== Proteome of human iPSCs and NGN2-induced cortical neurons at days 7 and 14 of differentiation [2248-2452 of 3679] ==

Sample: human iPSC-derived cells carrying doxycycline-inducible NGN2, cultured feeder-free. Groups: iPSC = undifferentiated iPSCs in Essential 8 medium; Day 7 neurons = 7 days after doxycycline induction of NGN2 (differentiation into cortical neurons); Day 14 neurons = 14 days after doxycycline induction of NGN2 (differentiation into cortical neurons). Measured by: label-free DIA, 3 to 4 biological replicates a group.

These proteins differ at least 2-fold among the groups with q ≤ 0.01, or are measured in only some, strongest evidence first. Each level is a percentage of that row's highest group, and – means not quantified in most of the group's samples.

Transcription initiation factor TFIID subunit 12 (TAF12) [Q16514]: iPSC = 100, Day 7 neurons = 32, Day 14 neurons = 33; Putative E3 ubiquitin-protein ligase UBR7 (UBR7) [Q8N806]: iPSC = 100, Day 7 neurons = 43, Day 14 neurons = 36; Melatonin-related receptor (GPR50) [Q13585]: iPSC = 38, Day 7 neurons = 36, Day 14 neurons = 100; Palmitoyltransferase ZDHHC3 (ZDHHC3) [Q9NYG2]: iPSC = 26, Day 7 neurons = 83, Day 14 neurons = 100; Membrane-associated phosphatidylinositol transfer protein 2 (PITPNM2) [Q9BZ72]: iPSC = 11, Day 7 neurons = 60, Day 14 neurons = 100; WASH complex subunit 3 (WASHC3) [Q9Y3C0]: iPSC = 38, Day 7 neurons = 100, Day 14 neurons = 64; Disks large homolog 3 (DLG3) [Q92796]: iPSC = 40, Day 7 neurons = 89, Day 14 neurons = 100; Protein RRP5 homolog (PDCD11) [Q14690]: iPSC = 100, Day 7 neurons = 42, Day 14 neurons = 45; Dedicator of cytokinesis protein 10 (DOCK10) [Q96BY6]: iPSC = 35, Day 7 neurons = 100, Day 14 neurons = 73; Glucocorticoid-induced transcript 1 protein (GLCCI1) [Q86VQ1]: iPSC = 30, Day 7 neurons = 100, Day 14 neurons = 85; Translation machinery-associated protein 16 (TMA16) [Q96EY4]: iPSC = 100, Day 7 neurons = 43, Day 14 neurons = 38; Transmembrane protein 94 (TMEM94) [Q12767]: iPSC = 37, Day 7 neurons = 80, Day 14 neurons = 100; Adenosine kinase (ADK) [P55263]: iPSC = 40, Day 7 neurons = 100, Day 14 neurons = 79.
Ankyrin repeat- and BTB/POZ domain-containing protein 3 (ABTB3) [A6QL63]: iPSC = 30, Day 7 neurons = 100, Day 14 neurons = 64; B-cell receptor-associated protein 29 (BCAP29) [Q9UHQ4]: iPSC = 40, Day 7 neurons = 100, Day 14 neurons = 99; Craniofacial development protein 1 (CFDP1) [Q9UEE9]: iPSC = 100, Day 7 neurons = 56, Day 14 neurons = 41; Sodium- and chloride-dependent glycine transporter 1 (SLC6A9) [P48067]: iPSC = 35, Day 7 neurons = 58, Day 14 neurons = 100; Ras-related GTP-binding protein B (RRAGB) [Q5VZM2]: iPSC = 39, Day 7 neurons = 85, Day 14 neurons = 100; Interleukin-1 receptor accessory protein (IL1RAP) [Q9NPH3]: iPSC = 33, Day 7 neurons = 77, Day 14 neurons = 100; Angiomotin (AMOT) [Q4VCS5]: iPSC = 32, Day 7 neurons = 100, Day 14 neurons = 60; Replication termination factor 2 (RTF2) [Q9BY42]: iPSC = 100, Day 7 neurons = 45, Day 14 neurons = 39; Tectonic-3 (TCTN3) [Q6NUS6]: iPSC = 100, Day 7 neurons = 38, Day 14 neurons = 39; Eukaryotic translation initiation factor 3 subunit A (EIF3A) [Q14152]: iPSC = 100, Day 7 neurons = 56, Day 14 neurons = 45; Protein FAM131B (FAM131B) [Q86XD5]: iPSC = 31, Day 7 neurons = 85, Day 14 neurons = 100; Lysine--tRNA ligase (KARS1) [Q15046]: iPSC = 100, Day 7 neurons = 42, Day 14 neurons = 51; DnaJ homolog subfamily B member 14 (DNAJB14) [Q8TBM8]: iPSC = 100, Day 7 neurons = 39, Day 14 neurons = 35.
Protein GPR107 (GPR107) [Q5VW38]: iPSC = 36, Day 7 neurons = 80, Day 14 neurons = 100; Prolyl endopeptidase (PREP) [P48147]: iPSC = 41, Day 7 neurons = 100, Day 14 neurons = 67; Proto-oncogene tyrosine-protein kinase Src (SRC) [P12931]: iPSC = 43, Day 7 neurons = 77, Day 14 neurons = 100; Splicing factor, suppressor of white-apricot homolog (SFSWAP) [Q12872]: iPSC = 100, Day 7 neurons = 45, Day 14 neurons = 33; NADH dehydrogenase [ubiquinone] iron-sulfur protein 3, mitochondrial (NDUFS3) [O75489]: iPSC = 44, Day 7 neurons = 80, Day 14 neurons = 100; SH3 domain-containing protein 19 (SH3D19) [Q5HYK7]: iPSC = 100, Day 7 neurons = 37, Day 14 neurons = 43; UPF0461 protein C5orf24 (C5orf24) [Q7Z6I8]: iPSC = 33, Day 7 neurons = 100, Day 14 neurons = 96; Poly(rC)-binding protein 3 (PCBP3) [P57721]: iPSC = 13, Day 7 neurons = 83, Day 14 neurons = 100; Protein phosphatase 1 regulatory subunit 37 (PPP1R37) [O75864]: iPSC = 34, Day 7 neurons = 88, Day 14 neurons = 100; Actin, alpha skeletal muscle (ACTA1) [P68133]: iPSC = 36, Day 7 neurons = 100, Day 14 neurons = 87; Protein Daple (CCDC88C) [Q9P219]: iPSC = 100, Day 7 neurons = 31, Day 14 neurons = 38; Serine beta-lactamase-like protein LACTB, mitochondrial (LACTB) [P83111]: iPSC = 42, Day 7 neurons = 81, Day 14 neurons = 100; TIP41-like protein (TIPRL) [O75663]: iPSC = 39, Day 7 neurons = 85, Day 14 neurons = 100.
MIT domain-containing protein 1 (MITD1) [Q8WV92]: iPSC = 100, Day 7 neurons = 31, Day 14 neurons = 52; A-kinase anchor protein 10, mitochondrial (AKAP10) [O43572]: iPSC = 42, Day 7 neurons = 91, Day 14 neurons = 100; Pleckstrin homology domain-containing family G member 3 (PLEKHG3) [A1L390]: iPSC = 100, Day 7 neurons = 29, Day 14 neurons = –; Regulator of G-protein signaling 3 (RGS3) [P49796]: iPSC = –, Day 7 neurons = 29, Day 14 neurons = 100; Protein UXT (UXT) [Q9UBK9]: iPSC = 27, Day 7 neurons = –, Day 14 neurons = 100; GTPase KRas (KRAS) [P01116]: iPSC = 40, Day 7 neurons = 86, Day 14 neurons = 100; Transducin beta-like protein 3 (TBL3) [Q12788]: iPSC = 100, Day 7 neurons = 41, Day 14 neurons = 45; Sodium bicarbonate cotransporter 3 (SLC4A7) [Q9Y6M7]: iPSC = 100, Day 7 neurons = 47, Day 14 neurons = 43; Lysosomal protective protein (CTSA) [P10619]: iPSC = 39, Day 7 neurons = 100, Day 14 neurons = 94; Uracil-DNA glycosylase (UNG) [P13051]: iPSC = 100, Day 7 neurons = 41, Day 14 neurons = 53; Splicing factor 3B subunit 5 (SF3B5) [Q9BWJ5]: iPSC = 100, Day 7 neurons = 42, Day 14 neurons = 40; E3 ubiquitin-protein ligase HECTD1 (HECTD1) [Q9ULT8]: iPSC = 100, Day 7 neurons = 44, Day 14 neurons = 44; Non-lysosomal glucosylceramidase (GBA2) [Q9HCG7]: iPSC = 44, Day 7 neurons = 94, Day 14 neurons = 100.
Ribosome biogenesis protein BOP1 (BOP1) [Q14137]: iPSC = 100, Day 7 neurons = 42, Day 14 neurons = 41; L-aminoadipate-semialdehyde dehydrogenase-phosphopantetheinyl transferase (AASDHPPT) [Q9NRN7]: iPSC = 37, Day 7 neurons = 100, Day 14 neurons = 99; Protein bicaudal D homolog 1 (BICD1) [Q96G01]: iPSC = 42, Day 7 neurons = 100, Day 14 neurons = 94; ATP-binding cassette sub-family E member 1 (ABCE1) [P61221]: iPSC = 100, Day 7 neurons = 47, Day 14 neurons = 47; CWF19-like protein 1 (CWF19L1) [Q69YN2]: iPSC = 100, Day 7 neurons = 52, Day 14 neurons = 38; Immunoglobulin superfamily member 1 (IGSF1) [Q8N6C5]: iPSC = 100, Day 7 neurons = 43, Day 14 neurons = 32; Coiled-coil domain-containing protein 124 (CCDC124) [Q96CT7]: iPSC = 100, Day 7 neurons = 49, Day 14 neurons = 41; Tetraspanin-13 (TSPAN13) [O95857]: iPSC = 43, Day 7 neurons = 86, Day 14 neurons = 100; Oxysterol-binding protein-related protein 3 (OSBPL3) [Q9H4L5]: iPSC = 100, Day 7 neurons = 33, Day 14 neurons = 63; 14 kDa phosphohistidine phosphatase (PHPT1) [Q9NRX4]: iPSC = 32, Day 7 neurons = 90, Day 14 neurons = 100; NADH dehydrogenase [ubiquinone] 1 alpha subcomplex subunit 10, mitochondrial (NDUFA10) [O95299]: iPSC = 44, Day 7 neurons = 83, Day 14 neurons = 100; Transformer-2 protein homolog alpha (TRA2A) [Q13595]: iPSC = 40, Day 7 neurons = 100, Day 14 neurons = 99; COMM domain-containing protein 5 (COMMD5) [Q9GZQ3]: iPSC = 38, Day 7 neurons = 100, Day 14 neurons = 96.
Glutaminyl-peptide cyclotransferase-like protein (QPCTL) [Q9NXS2]: iPSC = 100, Day 7 neurons = 39, Day 14 neurons = 56; S-phase kinase-associated protein 2 (SKP2) [Q13309]: iPSC = 100, Day 7 neurons = –, Day 14 neurons = 20; PCI domain-containing protein 2 (PCID2) [Q5JVF3]: iPSC = 100, Day 7 neurons = 45, Day 14 neurons = 47; Adhesion G protein-coupled receptor L1 (ADGRL1) [O94910]: iPSC = 36, Day 7 neurons = 55, Day 14 neurons = 100; Annexin A5 (ANXA5) [P08758]: iPSC = 41, Day 7 neurons = 100, Day 14 neurons = 72; DNA-directed RNA polymerases I, II, and III subunit RPABC2 (POLR2F) [P61218]: iPSC = 100, Day 7 neurons = –, Day 14 neurons = 26; GA-binding protein alpha chain (GABPA) [Q06546]: iPSC = 100, Day 7 neurons = 50, Day 14 neurons = 44; Inner nuclear membrane protein Man1 (LEMD3) [Q9Y2U8]: iPSC = 100, Day 7 neurons = 40, Day 14 neurons = 42; rRNA N(6)-adenosine-methyltransferase METTL5 (METTL5) [Q9NRN9]: iPSC = 100, Day 7 neurons = 33, Day 14 neurons = 37; Protein N-lysine methyltransferase METTL21D (VCPKMT) [Q9H867]: iPSC = 25, Day 7 neurons = 74, Day 14 neurons = 100; PH and SEC7 domain-containing protein 2 (PSD2) [Q9BQI7]: iPSC = –, Day 7 neurons = 36, Day 14 neurons = 100; NEDD4-binding protein 2 (N4BP2) [Q86UW6]: iPSC = 100, Day 7 neurons = 35, Day 14 neurons = 44; Transcription initiation factor TFIID subunit 7 (TAF7) [Q15545]: iPSC = 100, Day 7 neurons = 42, Day 14 neurons = 40.
Adenomatous polyposis coli protein 2 (APC2) [O95996]: iPSC = 35, Day 7 neurons = 100, Day 14 neurons = 99; Ribosomal oxygenase 1 (RIOX1) [Q9H6W3]: iPSC = 100, Day 7 neurons = 39, Day 14 neurons = 42; Centrin-3 (CETN3) [O15182]: iPSC = 100, Day 7 neurons = 27, Day 14 neurons = 27; Replication protein A 70 kDa DNA-binding subunit (RPA1) [P27694]: iPSC = 100, Day 7 neurons = 45, Day 14 neurons = 48; Zinc transporter ZIP6 (SLC39A6) [Q13433]: iPSC = 28, Day 7 neurons = 100, Day 14 neurons = 97; Phosphopantothenoylcysteine decarboxylase (PPCDC) [Q96CD2]: iPSC = 100, Day 7 neurons = 72, Day 14 neurons = 37; Serine/threonine-protein kinase D3 (PRKD3) [O94806]: iPSC = 100, Day 7 neurons = 43, Day 14 neurons = 37; ATPase WRNIP1 (WRNIP1) [Q96S55]: iPSC = 45, Day 7 neurons = 100, Day 14 neurons = 98; Krueppel-like factor 12 (KLF12) [Q9Y4X4]: iPSC = 26, Day 7 neurons = 100, Day 14 neurons = 54; N-alpha-acetyltransferase 25, NatB auxiliary subunit (NAA25) [Q14CX7]: iPSC = 100, Day 7 neurons = 55, Day 14 neurons = 44; Zinc finger C3H1 domain-containing protein (ZFC3H1) [O60293]: iPSC = 100, Day 7 neurons = 39, Day 14 neurons = 36; Guanine nucleotide-binding protein-like 3-like protein (GNL3L) [Q9NVN8]: iPSC = 100, Day 7 neurons = 42, Day 14 neurons = 53; Transcriptional repressor p66-beta (GATAD2B) [Q8WXI9]: iPSC = 100, Day 7 neurons = 40, Day 14 neurons = 47.
FACT complex subunit SPT16 (SUPT16H) [Q9Y5B9]: iPSC = 100, Day 7 neurons = 44, Day 14 neurons = 46; E3 ubiquitin-protein ligase RING2 (RNF2) [Q99496]: iPSC = 100, Day 7 neurons = 50, Day 14 neurons = 39; Sorting nexin-5 (SNX5) [Q9Y5X3]: iPSC = 100, Day 7 neurons = 48, Day 14 neurons = 45; E3 ubiquitin-protein ligase TRIP12 (TRIP12) [Q14669]: iPSC = 100, Day 7 neurons = 45, Day 14 neurons = 45; Polycystin-2 (PKD2) [Q13563]: iPSC = 100, Day 7 neurons = –, Day 14 neurons = 28; Cold shock domain-containing protein E1 (CSDE1) [O75534]: iPSC = 100, Day 7 neurons = 49, Day 14 neurons = 46; 2-phosphoxylose phosphatase 1 (PXYLP1) [Q8TE99]: iPSC = 34, Day 7 neurons = 93, Day 14 neurons = 100; Exosome complex component RRP40 (EXOSC3) [Q9NQT5]: iPSC = 100, Day 7 neurons = 53, Day 14 neurons = 39; Pleiotropic regulator 1 (PLRG1) [O43660]: iPSC = 100, Day 7 neurons = 50, Day 14 neurons = 43; Protein SDA1 homolog (SDAD1) [Q9NVU7]: iPSC = 100, Day 7 neurons = 43, Day 14 neurons = 45; Lanosterol 14-alpha demethylase (CYP51A1) [Q16850]: iPSC = 100, Day 7 neurons = 55, Day 14 neurons = 44; Proline-rich protein 12 (PRR12) [Q9ULL5]: iPSC = 100, Day 7 neurons = 45, Day 14 neurons = 39; Protein ELYS (AHCTF1) [Q8WYP5]: iPSC = 100, Day 7 neurons = 49, Day 14 neurons = 46.
Presequence protease, mitochondrial (PITRM1) [Q5JRX3]: iPSC = 45, Day 7 neurons = 91, Day 14 neurons = 100; Atrial natriuretic peptide receptor 2 (NPR2) [P20594]: iPSC = 37, Day 7 neurons = 92, Day 14 neurons = 100; Glucosamine-6-phosphate deaminase 2 (GNPDA2) [Q8TDQ7]: iPSC = 36, Day 7 neurons = 100, Day 14 neurons = 83; Major centromere autoantigen B (CENPB) [P07199]: iPSC = 43, Day 7 neurons = 96, Day 14 neurons = 100; Bone morphogenetic protein receptor type-1A (BMPR1A) [P36894]: iPSC = 100, Day 7 neurons = 27, Day 14 neurons = 47; Protein O-glucosyltransferase 1 (POGLUT1) [Q8NBL1]: iPSC = 47, Day 7 neurons = 95, Day 14 neurons = 100; 1-phosphatidylinositol 4,5-bisphosphate phosphodiesterase delta-1 (PLCD1) [P51178]: iPSC = 100, Day 7 neurons = 51, Day 14 neurons = 41; RNA-binding protein 34 (RBM34) [P42696]: iPSC = 100, Day 7 neurons = 42, Day 14 neurons = 38; Copine-7 (CPNE7) [Q9UBL6]: iPSC = –, Day 7 neurons = 35, Day 14 neurons = 100; Semaphorin-3D (SEMA3D) [O95025]: iPSC = –, Day 7 neurons = 31, Day 14 neurons = 100; Eukaryotic translation initiation factor 2A (EIF2A) [Q9BY44]: iPSC = 100, Day 7 neurons = 61, Day 14 neurons = 44; Ubiquitin carboxyl-terminal hydrolase isozyme L1 (UCHL1) [P09936]: iPSC = 37, Day 7 neurons = 99, Day 14 neurons = 100; Protein HGH1 homolog (HGH1) [Q9BTY7]: iPSC = 100, Day 7 neurons = 41, Day 14 neurons = 54.
E3 ubiquitin-protein ligase HACE1 (HACE1) [Q8IYU2]: iPSC = 40, Day 7 neurons = 100, Day 14 neurons = 92; Trimethylguanosine synthase (TGS1) [Q96RS0]: iPSC = 100, Day 7 neurons = 35, Day 14 neurons = 35; Ubiquitin-like modifier-activating enzyme 6 (UBA6) [A0AVT1]: iPSC = 45, Day 7 neurons = 95, Day 14 neurons = 100; Nuclear envelope pore membrane protein POM 121 (POM121) [Q96HA1]: iPSC = 100, Day 7 neurons = 51, Day 14 neurons = 39; Sarcosine dehydrogenase, mitochondrial (SARDH) [Q9UL12]: iPSC = 42, Day 7 neurons = 95, Day 14 neurons = 100; Mitochondrial assembly of ribosomal large subunit protein 1 (MALSU1) [Q96EH3]: iPSC = 100, Day 7 neurons = 30, Day 14 neurons = 39; ATP-binding cassette sub-family D member 1 (ABCD1) [P33897]: iPSC = 40, Day 7 neurons = 98, Day 14 neurons = 100; Heterogeneous nuclear ribonucleoprotein F (HNRNPF) [P52597]: iPSC = 100, Day 7 neurons = 42, Day 14 neurons = 45; Nuclear migration protein nudC (NUDC) [Q9Y266]: iPSC = 100, Day 7 neurons = 46, Day 14 neurons = 43; Gem-associated protein 2 (GEMIN2) [O14893]: iPSC = 100, Day 7 neurons = 61, Day 14 neurons = 38; Actin-related protein 2/3 complex subunit 1A (ARPC1A) [Q92747]: iPSC = 44, Day 7 neurons = 100, Day 14 neurons = 90; Collagen alpha-1(VI) chain (COL6A1) [P12109]: iPSC = 42, Day 7 neurons = 100, Day 14 neurons = 70; ATP-dependent RNA helicase DDX50 (DDX50) [Q9BQ39]: iPSC = 100, Day 7 neurons = 41, Day 14 neurons = 48.
mRNA-decapping enzyme 1A (DCP1A) [Q9NPI6]: iPSC = 43, Day 7 neurons = 100, Day 14 neurons = 93; Heterogeneous nuclear ribonucleoprotein U-like protein 2 (HNRNPUL2) [Q1KMD3]: iPSC = 46, Day 7 neurons = 98, Day 14 neurons = 100; Bridge-like lipid transfer protein family member 3A (BLTP3A) [Q6BDS2]: iPSC = 39, Day 7 neurons = 73, Day 14 neurons = 100; Protein phosphatase 1 regulatory subunit 16A (PPP1R16A) [Q96I34]: iPSC = 29, Day 7 neurons = 57, Day 14 neurons = 100; F-box only protein 2 (FBXO2) [Q9UK22]: iPSC = 42, Day 7 neurons = 85, Day 14 neurons = 100; Phosphopentomutase (PGM2) [Q96G03]: iPSC = 100, Day 7 neurons = 78, Day 14 neurons = 45; Ubiquitin carboxyl-terminal hydrolase 5 (USP5) [P45974]: iPSC = 43, Day 7 neurons = 100, Day 14 neurons = 95; Maternal embryonic leucine zipper kinase (MELK) [Q14680]: iPSC = 100, Day 7 neurons = 53, Day 14 neurons = 32; Acyl-coenzyme A diphosphatase NUDT19 (NUDT19) [A8MXV4]: iPSC = 35, Day 7 neurons = 97, Day 14 neurons = 100; Paired amphipathic helix protein Sin3a (SIN3A) [Q96ST3]: iPSC = 100, Day 7 neurons = 50, Day 14 neurons = 46; Inositol polyphosphate-5-phosphatase A (INPP5A) [Q14642]: iPSC = 40, Day 7 neurons = 76, Day 14 neurons = 100; Small ribosomal subunit protein uS15 (RPS13) [P62277]: iPSC = 100, Day 7 neurons = 45, Day 14 neurons = 43; N-acylneuraminate cytidylyltransferase (CMAS) [Q8NFW8]: iPSC = 48, Day 7 neurons = 96, Day 14 neurons = 100.
Dihydrolipoyl dehydrogenase, mitochondrial (DLD) [P09622]: iPSC = 45, Day 7 neurons = 96, Day 14 neurons = 100; Phosphatidylcholine transfer protein (PCTP) [Q9UKL6]: iPSC = 27, Day 7 neurons = 100, Day 14 neurons = 46; Phospholipid phosphatase-related protein type 1 (PLPPR1) [Q8TBJ4]: iPSC = –, Day 7 neurons = 28, Day 14 neurons = 100; Guanidino acid hydrolase, mitochondrial (AGMAT) [Q9BSE5]: iPSC = 100, Day 7 neurons = –, Day 14 neurons = 33; Translation initiation factor eIF2 assembly protein (CDC123) [O75794]: iPSC = 100, Day 7 neurons = 28, Day 14 neurons = 19; Rabenosyn-5 (RBSN) [Q9H1K0]: iPSC = 41, Day 7 neurons = 100, Day 14 neurons = 98; Protein kinase C alpha type (PRKCA) [P17252]: iPSC = 48, Day 7 neurons = 44, Day 14 neurons = 100; Transketolase (TKT) [P29401]: iPSC = 100, Day 7 neurons = 65, Day 14 neurons = 41; Retinoic acid receptor alpha (RARA) [P10276]: iPSC = 100, Day 7 neurons = –, Day 14 neurons = 24; Alpha-tocopherol transfer protein-like (TTPAL) [Q9BTX7]: iPSC = 33, Day 7 neurons = 100, Day 14 neurons = 79; Large ribosomal subunit protein eL19 (RPL19) [P84098]: iPSC = 100, Day 7 neurons = 49, Day 14 neurons = 46; 18S rRNA aminocarboxypropyltransferase (TSR3) [Q9UJK0]: iPSC = 100, Day 7 neurons = 26, Day 14 neurons = –; Cleavage and polyadenylation specificity factor subunit 3 (CPSF3) [Q9UKF6]: iPSC = 100, Day 7 neurons = 50, Day 14 neurons = 45.
N-alpha-acetyltransferase 15, NatA auxiliary subunit (NAA15) [Q9BXJ9]: iPSC = 100, Day 7 neurons = 50, Day 14 neurons = 48; Transcription factor SOX-13 (SOX13) [Q9UN79]: iPSC = 100, Day 7 neurons = –, Day 14 neurons = 27; Eukaryotic translation initiation factor 4 gamma 3 (EIF4G3) [O43432]: iPSC = 43, Day 7 neurons = 100, Day 14 neurons = 83; Zinc finger and BTB domain-containing protein 9 (ZBTB9) [Q96C00]: iPSC = 100, Day 7 neurons = 39, Day 14 neurons = 34; Probable ATP-dependent RNA helicase DDX49 (DDX49) [Q9Y6V7]: iPSC = 100, Day 7 neurons = 46, Day 14 neurons = 45; Protein Red (IK) [Q13123]: iPSC = 100, Day 7 neurons = 54, Day 14 neurons = 45; Zinc finger FYVE domain-containing protein 21 (ZFYVE21) [Q9BQ24]: iPSC = 100, Day 7 neurons = 34, Day 14 neurons = 38; Methylenetetrahydrofolate reductase (NADPH) (MTHFR) [P42898]: iPSC = 38, Day 7 neurons = 94, Day 14 neurons = 100; Fasciculation and elongation protein zeta-1 (FEZ1) [Q99689]: iPSC = 37, Day 7 neurons = 75, Day 14 neurons = 100; STARD3 N-terminal-like protein (STARD3NL) [O95772]: iPSC = 35, Day 7 neurons = 75, Day 14 neurons = 100; U4/U6.U5 tri-snRNP-associated protein 1 (SART1) [O43290]: iPSC = 100, Day 7 neurons = 48, Day 14 neurons = 42; Protein TASOR 2 (TASOR2) [Q5VWN6]: iPSC = 100, Day 7 neurons = 36, Day 14 neurons = 36; ERO1-like protein alpha (ERO1A) [Q96HE7]: iPSC = 46, Day 7 neurons = 88, Day 14 neurons = 100.
Ankyrin-3 (ANK3) [Q12955]: iPSC = 41, Day 7 neurons = 100, Day 14 neurons = 83; Thioredoxin-like protein 4A (TXNL4A) [P83876]: iPSC = 100, Day 7 neurons = 37, Day 14 neurons = 34; Eukaryotic peptide chain release factor subunit 1 (ETF1) [P62495]: iPSC = 100, Day 7 neurons = 59, Day 14 neurons = 44; Receptor-type tyrosine-protein phosphatase N2 (PTPRN2) [Q92932]: iPSC = –, Day 7 neurons = 31, Day 14 neurons = 100; Nucleolar complex protein 2 homolog (NOC2L) [Q9Y3T9]: iPSC = 100, Day 7 neurons = 46, Day 14 neurons = 44; Zinc finger protein 618 (ZNF618) [Q5T7W0]: iPSC = 40, Day 7 neurons = 100, Day 14 neurons = 80; Small ribosomal subunit protein eS25 (RPS25) [P62851]: iPSC = 100, Day 7 neurons = 50, Day 14 neurons = 48; Histone deacetylase 7 (HDAC7) [Q8WUI4]: iPSC = 100, Day 7 neurons = –, Day 14 neurons = 27; Eukaryotic translation initiation factor 3 subunit K (EIF3K) [Q9UBQ5]: iPSC = 100, Day 7 neurons = 56, Day 14 neurons = 42; Ras-related protein Rab-1A (RAB1A) [P62820]: iPSC = 46, Day 7 neurons = 93, Day 14 neurons = 100; AFG1-like ATPase (AFG1L) [Q8WV93]: iPSC = 34, Day 7 neurons = 75, Day 14 neurons = 100; Ras-related protein Rab-3B (RAB3B) [P20337]: iPSC = 100, Day 7 neurons = 39, Day 14 neurons = 99; BUD13 homolog (BUD13) [Q9BRD0]: iPSC = 100, Day 7 neurons = 33, Day 14 neurons = 37.
Pleckstrin homology domain-containing family G member 4B (PLEKHG4B) [Q96PX9]: iPSC = 100, Day 7 neurons = –, Day 14 neurons = 26; Rap guanine nucleotide exchange factor 4 (RAPGEF4) [Q8WZA2]: iPSC = –, Day 7 neurons = 29, Day 14 neurons = 100; Caspase-7 (CASP7) [P55210]: iPSC = 100, Day 7 neurons = 31, Day 14 neurons = 38; Ras-related GTP-binding protein A (RRAGA) [Q7L523]: iPSC = 37, Day 7 neurons = 83, Day 14 neurons = 100; Myeloid-associated differentiation marker (MYADM) [Q96S97]: iPSC = 39, Day 7 neurons = 68, Day 14 neurons = 100; Small ribosomal subunit protein eS17 (RPS17) [P08708]: iPSC = 100, Day 7 neurons = 51, Day 14 neurons = 45; AP-3 complex subunit mu-2 (AP3M2) [P53677]: iPSC = 40, Day 7 neurons = 77, Day 14 neurons = 100; Zinc finger protein 93 (ZNF93) [P35789]: iPSC = 100, Day 7 neurons = 27, Day 14 neurons = 42; GTP-binding protein 4 (GTPBP4) [Q9BZE4]: iPSC = 100, Day 7 neurons = 45, Day 14 neurons = 46; Plectin (PLEC) [Q15149]: iPSC = 100, Day 7 neurons = 47, Day 14 neurons = 53; Protein lin-28 homolog A (LIN28A) [Q9H9Z2]: iPSC = 100, Day 7 neurons = 49, Day 14 neurons = 45; RNA-binding protein 25 (RBM25) [P49756]: iPSC = 100, Day 7 neurons = 59, Day 14 neurons = 44; 5'-AMP-activated protein kinase catalytic subunit alpha-2 (PRKAA2) [P54646]: iPSC = 30, Day 7 neurons = 62, Day 14 neurons = 100.
Cleavage stimulation factor subunit 2 tau variant (CSTF2T) [Q9H0L4]: iPSC = 100, Day 7 neurons = 52, Day 14 neurons = 42; Large ribosomal subunit protein P2 (RPLP2) [P05387]: iPSC = 100, Day 7 neurons = 63, Day 14 neurons = 36; DNA repair endonuclease XPF (ERCC4) [Q92889]: iPSC = 41, Day 7 neurons = 100, Day 14 neurons = 99; Enoyl-[acyl-carrier-protein] reductase, mitochondrial (MECR) [Q9BV79]: iPSC = 41, Day 7 neurons = 94, Day 14 neurons = 100; Catalase (CAT) [P04040]: iPSC = 49, Day 7 neurons = 38, Day 14 neurons = 100; N-terminal Xaa-Pro-Lys N-methyltransferase 1 (NTMT1) [Q9BV86]: iPSC = 100, Day 7 neurons = 53, Day 14 neurons = 38; BBSome complex member BBS2 (BBS2) [Q9BXC9]: iPSC = 32, Day 7 neurons = 89, Day 14 neurons = 100; FAST kinase domain-containing protein 2, mitochondrial (FASTKD2) [Q9NYY8]: iPSC = 100, Day 7 neurons = 42, Day 14 neurons = 39; Succinate--CoA ligase [ADP/GDP-forming] subunit alpha, mitochondrial (SUCLG1) [P53597]: iPSC = 41, Day 7 neurons = 97, Day 14 neurons = 100; Centromere protein K (CENPK) [Q9BS16]: iPSC = 100, Day 7 neurons = –, Day 14 neurons = 22.